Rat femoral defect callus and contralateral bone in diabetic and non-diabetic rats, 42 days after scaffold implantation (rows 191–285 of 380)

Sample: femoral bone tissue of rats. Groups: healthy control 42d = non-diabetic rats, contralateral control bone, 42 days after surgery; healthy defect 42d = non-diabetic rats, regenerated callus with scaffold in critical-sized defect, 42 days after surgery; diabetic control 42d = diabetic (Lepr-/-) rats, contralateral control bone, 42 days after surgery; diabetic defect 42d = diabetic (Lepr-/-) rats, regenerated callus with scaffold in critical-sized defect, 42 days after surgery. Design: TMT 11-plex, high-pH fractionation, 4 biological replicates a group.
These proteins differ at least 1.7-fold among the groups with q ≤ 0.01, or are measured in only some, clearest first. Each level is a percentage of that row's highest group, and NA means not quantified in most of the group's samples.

Neutrophilic granule protein (Ngp) [D3ZY96]: healthy control 42d = 98, healthy defect 42d = 41, diabetic control 42d = 100, diabetic defect 42d = 76; Cadherin-13 (Cdh13) [Q8R490]: healthy control 42d = 45, healthy defect 42d = 100, diabetic control 42d = 42, diabetic defect 42d = 74; Proliferating cell nuclear antigen (Pcna) [P04961]: healthy control 42d = 91, healthy defect 42d = 52, diabetic control 42d = 100, diabetic defect 42d = 56; Protein S100-A4 (S100a4) [P05942]: healthy control 42d = 41, healthy defect 42d = 100, diabetic control 42d = 47, diabetic defect 42d = 88; Carbonic anhydrase 2 (Ca2) [P27139]: healthy control 42d = 100, healthy defect 42d = 51, diabetic control 42d = 87, diabetic defect 42d = 54; TSC22 domain family protein 1 (Tsc22d1) [P62501]: healthy control 42d = 43, healthy defect 42d = 100, diabetic control 42d = 39, diabetic defect 42d = 61; Proteasome assembly chaperone 1 (Psmg1) [D4AAH6]: healthy control 42d = 86, healthy defect 42d = 43, diabetic control 42d = 100, diabetic defect 42d = 59; Ras GTPase-activating protein 3 (Rasa3) [Q9QYJ2]: healthy control 42d = 75, healthy defect 42d = 56, diabetic control 42d = 100, diabetic defect 42d = 52; Cystatin-C (Cst3) [P14841]: healthy control 42d = 45, healthy defect 42d = 100, diabetic control 42d = 50, diabetic defect 42d = 81; Serine protease inhibitor A3N (Serpina3n) [P09006]: healthy control 42d = 45, healthy defect 42d = 72, diabetic control 42d = 54, diabetic defect 42d = 100; FACT complex subunit (Supt16h) [A0A8I6GJV6]: healthy control 42d = 92, healthy defect 42d = 52, diabetic control 42d = 100, diabetic defect 42d = 63; Inhibitor of nuclear factor kappa-B kinase-interacting protein (Ikbip) [Q5EAJ6]: healthy control 42d = 43, healthy defect 42d = 100, diabetic control 42d = 41, diabetic defect 42d = 89; Annexin A2 (Anxa2) [Q07936]: healthy control 42d = 56, healthy defect 42d = 94, diabetic control 42d = 59, diabetic defect 42d = 100; IKAROS family zinc finger 1 (Ikzf1) [A0A8I6A4M7]: healthy control 42d = 100, healthy defect 42d = 52, diabetic control 42d = 94, diabetic defect 42d = 58; Glutathione S-transferase Mu 2 (Gstm2) [P08010]: healthy control 42d = 65, healthy defect 42d = 100, diabetic control 42d = 53, diabetic defect 42d = 87; Neural cell adhesion molecule 1 (Ncam1) [P13596]: healthy control 42d = 52, healthy defect 42d = 82, diabetic control 42d = 55, diabetic defect 42d = 100; Disabled homolog 2 (Dab2) [O88797]: healthy control 42d = 59, healthy defect 42d = 100, diabetic control 42d = 53, diabetic defect 42d = 76; Eosinophil-associated, ribonuclease A family, member 1 like 1 (Ear1l1) [Q5GAM3]: healthy control 42d = 100, healthy defect 42d = 38, diabetic control 42d = 92, diabetic defect 42d = 68; Zinc finger CCCH type containing 13 (Zc3h13) [E9PSN4]: healthy control 42d = 50, healthy defect 42d = 100, diabetic control 42d = 39, diabetic defect 42d = 61; Nuclear pore complex protein Nup93 (Nup93) [Q66HC5]: healthy control 42d = 90, healthy defect 42d = 46, diabetic control 42d = 100, diabetic defect 42d = 62; CEA cell adhesion molecule 4 (Ceacam4) [F7FL34]: healthy control 42d = 100, healthy defect 42d = 50, diabetic control 42d = 97, diabetic defect 42d = 58.
Elastase, neutrophil expressed (Elane) [D4A488]: healthy control 42d = 82, healthy defect 42d = 46, diabetic control 42d = 100, diabetic defect 42d = 67; Annexin A4 (Anxa4) [P55260]: healthy control 42d = 61, healthy defect 42d = 93, diabetic control 42d = 55, diabetic defect 42d = 100; Replication protein A3 (Rpa3) [D4A845]: healthy control 42d = 79, healthy defect 42d = 49, diabetic control 42d = 100, diabetic defect 42d = 56; Serpin family F member 2 (Serpinf2) [F7FHF3]: healthy control 42d = 55, healthy defect 42d = 77, diabetic control 42d = 51, diabetic defect 42d = 100; Leukocyte elastase inhibitor A (Serpinb1a) [Q4G075]: healthy control 42d = 87, healthy defect 42d = 43, diabetic control 42d = 100, diabetic defect 42d = 64; Kinetochore protein Spc25 (Spc25) [Q5M856]: healthy control 42d = 99, healthy defect 42d = 46, diabetic control 42d = 100, diabetic defect 42d = 53; Ketimine reductase mu-crystallin (Crym) [Q9QYU4]: healthy control 42d = 100, healthy defect 42d = 60, diabetic control 42d = 92, diabetic defect 42d = 54; Marker of proliferation Ki-67 (Mki67) [D4A0Y6]: healthy control 42d = 83, healthy defect 42d = 45, diabetic control 42d = 100, diabetic defect 42d = 49; Junctophilin (Jph1) [D3ZQ55]: healthy control 42d = 50, healthy defect 42d = 100, diabetic control 42d = 40, diabetic defect 42d = 70; Protein cordon-bleu (Cobl) [D3ZUI5]: healthy control 42d = 45, healthy defect 42d = 100, diabetic control 42d = 43, diabetic defect 42d = 58; Endog [Q3V5X8]: healthy control 42d = 61, healthy defect 42d = 100, diabetic control 42d = 47, diabetic defect 42d = 82; 5-hydroxymethyl-dUMP N-hydrolase (Dnph1) [O35820]: healthy control 42d = 100, healthy defect 42d = 47, diabetic control 42d = 96, diabetic defect 42d = 57; Serine/threonine-protein phosphatase 6 catalytic subunit (Ppp6c) [Q64620]: healthy control 42d = 87, healthy defect 42d = 50, diabetic control 42d = 100, diabetic defect 42d = 64; Replication protein A subunit (Rpa1) [A0A0G2KAT3]: healthy control 42d = 96, healthy defect 42d = 57, diabetic control 42d = 100, diabetic defect 42d = 53; Cathepsin G (Ctsg) [P17977]: healthy control 42d = 90, healthy defect 42d = 50, diabetic control 42d = 100, diabetic defect 42d = 69; A0A8I6AI13: healthy control 42d = 100, healthy defect 42d = 53, diabetic control 42d = 71, diabetic defect 42d = 52; WD repeat-containing protein 26 (Wdr26) [F1LTR1]: healthy control 42d = 95, healthy defect 42d = 47, diabetic control 42d = 100, diabetic defect 42d = 63; Proto-oncogene vav (Vav1) [P54100]: healthy control 42d = 91, healthy defect 42d = 42, diabetic control 42d = 100, diabetic defect 42d = 62; Complement component receptor 1-like protein (Cr1l) [Q63135]: healthy control 42d = 93, healthy defect 42d = 53, diabetic control 42d = 100, diabetic defect 42d = 64; Tyrosine-protein kinase BAZ1B (Baz1b) [A0A8I6ALC2]: healthy control 42d = 88, healthy defect 42d = 53, diabetic control 42d = 100, diabetic defect 42d = 61; Microtubule-associated protein (Map4) [A0A0G2JW88]: healthy control 42d = 48, healthy defect 42d = 100, diabetic control 42d = 49, diabetic defect 42d = 97.
Synaptopodin (Synpo) [Q9Z327]: healthy control 42d = 53, healthy defect 42d = 100, diabetic control 42d = 43, diabetic defect 42d = 65; SMEK homolog 1 (Ppp4r3a) [A0A8I6ARL9]: healthy control 42d = 91, healthy defect 42d = 55, diabetic control 42d = 100, diabetic defect 42d = 71; C-1-tetrahydrofolate synthase, cytoplasmic (Mthfd1) [P27653]: healthy control 42d = 100, healthy defect 42d = 56, diabetic control 42d = 99, diabetic defect 42d = 57; Cell growth regulator with EF hand domain protein 1 (Cgref1) [P97586]: healthy control 42d = 47, healthy defect 42d = 89, diabetic control 42d = 51, diabetic defect 42d = 100; DNA helicase (Mcm5) [B2GUX3]: healthy control 42d = 88, healthy defect 42d = 52, diabetic control 42d = 100, diabetic defect 42d = 58; PML nuclear body scaffold (Pml) [A0A8I6GKM3]: healthy control 42d = 95, healthy defect 42d = 51, diabetic control 42d = 100, diabetic defect 42d = 58; Collagen type V alpha 3 chain (Col5a3) [F7EVZ0]: healthy control 42d = 50, healthy defect 42d = 100, diabetic control 42d = 48, diabetic defect 42d = 85; Thimet oligopeptidase (Thop1) [P24155]: healthy control 42d = 99, healthy defect 42d = 56, diabetic control 42d = 100, diabetic defect 42d = 55; Transketolase (Tkt) [P50137]: healthy control 42d = 94, healthy defect 42d = 56, diabetic control 42d = 100, diabetic defect 42d = 69; DNA polymerase alpha catalytic subunit (Pola1) [O89042]: healthy control 42d = 88, healthy defect 42d = 51, diabetic control 42d = 100, diabetic defect 42d = 58; Coronin-1A (Coro1a) [Q91ZN1]: healthy control 42d = 91, healthy defect 42d = 51, diabetic control 42d = 100, diabetic defect 42d = 67; Coagulation factor IX (F9) [P16296]: healthy control 42d = 68, healthy defect 42d = 46, diabetic control 42d = 100, diabetic defect 42d = 49; Rho GTPase activating protein 45 (Arhgap45) [A0A8I5ZKS6]: healthy control 42d = 92, healthy defect 42d = 51, diabetic control 42d = 100, diabetic defect 42d = 60; Platelet glycoprotein V (Gp5) [O08770]: healthy control 42d = 78, healthy defect 42d = 49, diabetic control 42d = 100, diabetic defect 42d = 50; Aa1018 (Vtn) [Q7TQ11]: healthy control 42d = 93, healthy defect 42d = 53, diabetic control 42d = 100, diabetic defect 42d = 48; Sepiapterin reductase (Spr) [P18297]: healthy control 42d = 96, healthy defect 42d = 61, diabetic control 42d = 100, diabetic defect 42d = 56; DNA helicase (Mcm3) [D3ZFP4]: healthy control 42d = 91, healthy defect 42d = 57, diabetic control 42d = 100, diabetic defect 42d = 59; Dehydrogenase/reductase SDR family member 11 (Dhrs11) [G3V978]: healthy control 42d = 100, healthy defect 42d = 55, diabetic control 42d = 79, diabetic defect 42d = 46; ATP synthase peripheral stalk subunit d, mitochondrial (Atp5pd) [P31399]: healthy control 42d = 51, healthy defect 42d = 100, diabetic control 42d = 44, diabetic defect 42d = 77; Cohesin subunit SA (Stag2) [D3ZXT2]: healthy control 42d = 95, healthy defect 42d = 44, diabetic control 42d = 100, diabetic defect 42d = 72; Hemoglobin subunit beta-1 (Hbb) [P02091]: healthy control 42d = 100, healthy defect 42d = 48, diabetic control 42d = 71, diabetic defect 42d = 45.
Biphenyl hydrolase like (Bphl) [F7FBS0]: healthy control 42d = 66, healthy defect 42d = 100, diabetic control 42d = 51, diabetic defect 42d = 97; Inositol hexakisphosphate and diphosphoinositol-pentakisphosphate kinase (Ppip5k2) [A0A096MKF1]: healthy control 42d = 95, healthy defect 42d = 48, diabetic control 42d = 100, diabetic defect 42d = 58; Caveolae-associated protein 4 (Cavin4) [B1PRL5]: healthy control 42d = 51, healthy defect 42d = 100, diabetic control 42d = 43, diabetic defect 42d = 59; 6-phosphogluconate dehydrogenase, decarboxylating (Pgd) [P85968]: healthy control 42d = 98, healthy defect 42d = 55, diabetic control 42d = 100, diabetic defect 42d = 66; Charged multivesicular body protein 2B (Chmp2b) [F1M8B7]: healthy control 42d = 59, healthy defect 42d = 100, diabetic control 42d = 52, diabetic defect 42d = 68; Transforming growth factor-beta-induced protein ig-h3 (Tgfbi) [D4A8G5]: healthy control 42d = 53, healthy defect 42d = 87, diabetic control 42d = 51, diabetic defect 42d = 100; Cytoplasmic linker associated protein 1 (Clasp1) [A0A1B0GWS3]: healthy control 42d = 95, healthy defect 42d = 53, diabetic control 42d = 100, diabetic defect 42d = 67; Vitamin K-dependent protein Z (Proz) [G3V8K8]: healthy control 42d = 78, healthy defect 42d = 50, diabetic control 42d = 100, diabetic defect 42d = 52; Sorbin and SH3 domain containing 1 (Sorbs1) [F1M866]: healthy control 42d = 62, healthy defect 42d = 100, diabetic control 42d = 47, diabetic defect 42d = 75; Dual specificity protein phosphatase (Dusp3) [A0A8I6AF61]: healthy control 42d = 59, healthy defect 42d = 100, diabetic control 42d = 47, diabetic defect 42d = 66; LOC100912012 [D3ZUU6]: healthy control 42d = 100, healthy defect 42d = 60, diabetic control 42d = 91, diabetic defect 42d = 45; Neutrophil collagenase (Mmp8) [O88766]: healthy control 42d = 100, healthy defect 42d = 52, diabetic control 42d = 92, diabetic defect 42d = 60; Collagen alpha-3(VI) chain (Col6a3) [A0A8I6AHL9]: healthy control 42d = 50, healthy defect 42d = 91, diabetic control 42d = 58, diabetic defect 42d = 100; FAM111 trypsin like peptidase A (Fam111a) [D4A8N0]: healthy control 42d = 90, healthy defect 42d = 51, diabetic control 42d = 100, diabetic defect 42d = 66; Cytochrome c oxidase subunit 7A2-like, mitochondrial (Cox7a2l) [A0A8I6GHX2]: healthy control 42d = 58, healthy defect 42d = 100, diabetic control 42d = 55, diabetic defect 42d = 90; Galectin-5 (Lgals5) [P47967]: healthy control 42d = 100, healthy defect 42d = 63, diabetic control 42d = 80, diabetic defect 42d = 55; Ferrochelatase (Fech) [A0A8I5ZR41]: healthy control 42d = 100, healthy defect 42d = 50, diabetic control 42d = 100, diabetic defect 42d = 51; Olfactomedin 4 (Olfm4) [D3ZMI6]: healthy control 42d = 100, healthy defect 42d = 48, diabetic control 42d = 91, diabetic defect 42d = 63; Dedicator of cytokinesis 8 (Dock8) [F1LPG2]: healthy control 42d = 87, healthy defect 42d = 56, diabetic control 42d = 100, diabetic defect 42d = 61; Cytosolic purine 5'-nucleotidase (Nt5c2) [D3ZMY7]: healthy control 42d = 87, healthy defect 42d = 53, diabetic control 42d = 100, diabetic defect 42d = 63; Ig kappa chain C region, A allele (P01836): healthy control 42d = 48, healthy defect 42d = 77, diabetic control 42d = 51, diabetic defect 42d = 100.
Tyrosine-protein kinase Lyn (Lyn) [Q07014]: healthy control 42d = 93, healthy defect 42d = 52, diabetic control 42d = 100, diabetic defect 42d = 66; Signal recognition particle receptor subunit beta (Tf) [Q7TMC7]: healthy control 42d = 49, healthy defect 42d = 53, diabetic control 42d = 64, diabetic defect 42d = 100; Potassium channel tetramerisation domain containing 12b (Kctd12b) [A0A8I6A7D3]: healthy control 42d = 100, healthy defect 42d = 48, diabetic control 42d = 95, diabetic defect 42d = 65; Xin actin-binding repeat containing 1 (Xirp1) [D4ABA9]: healthy control 42d = 60, healthy defect 42d = 100, diabetic control 42d = 45, diabetic defect 42d = 63; Collagen type VIII alpha 1 chain (Col8a1) [A0A8I6AA24]: healthy control 42d = 48, healthy defect 42d = 100, diabetic control 42d = 45, diabetic defect 42d = 56; Globin b1 (Hbe1) [O88752]: healthy control 42d = 100, healthy defect 42d = 57, diabetic control 42d = 67, diabetic defect 42d = 55; Importin subunit alpha-5 (Kpna1/Kpna5) [P83953]: healthy control 42d = 93, healthy defect 42d = 48, diabetic control 42d = 100, diabetic defect 42d = 70; Tropomodulin-1 (Tmod1) [P70567]: healthy control 42d = 59, healthy defect 42d = 100, diabetic control 42d = 45, diabetic defect 42d = 54; Thrombospondin-1 (Thbs1) [A0A0G2JV24]: healthy control 42d = 83, healthy defect 42d = 53, diabetic control 42d = 100, diabetic defect 42d = 54; Bromodomain adjacent to zinc finger domain protein 1A (Baz1a) [A0A8I6G4X5]: healthy control 42d = 88, healthy defect 42d = 51, diabetic control 42d = 100, diabetic defect 42d = 58; Methionine--tRNA ligase, cytoplasmic (Mars1) [A0A8I5ZKR4]: healthy control 42d = 93, healthy defect 42d = 53, diabetic control 42d = 100, diabetic defect 42d = 75.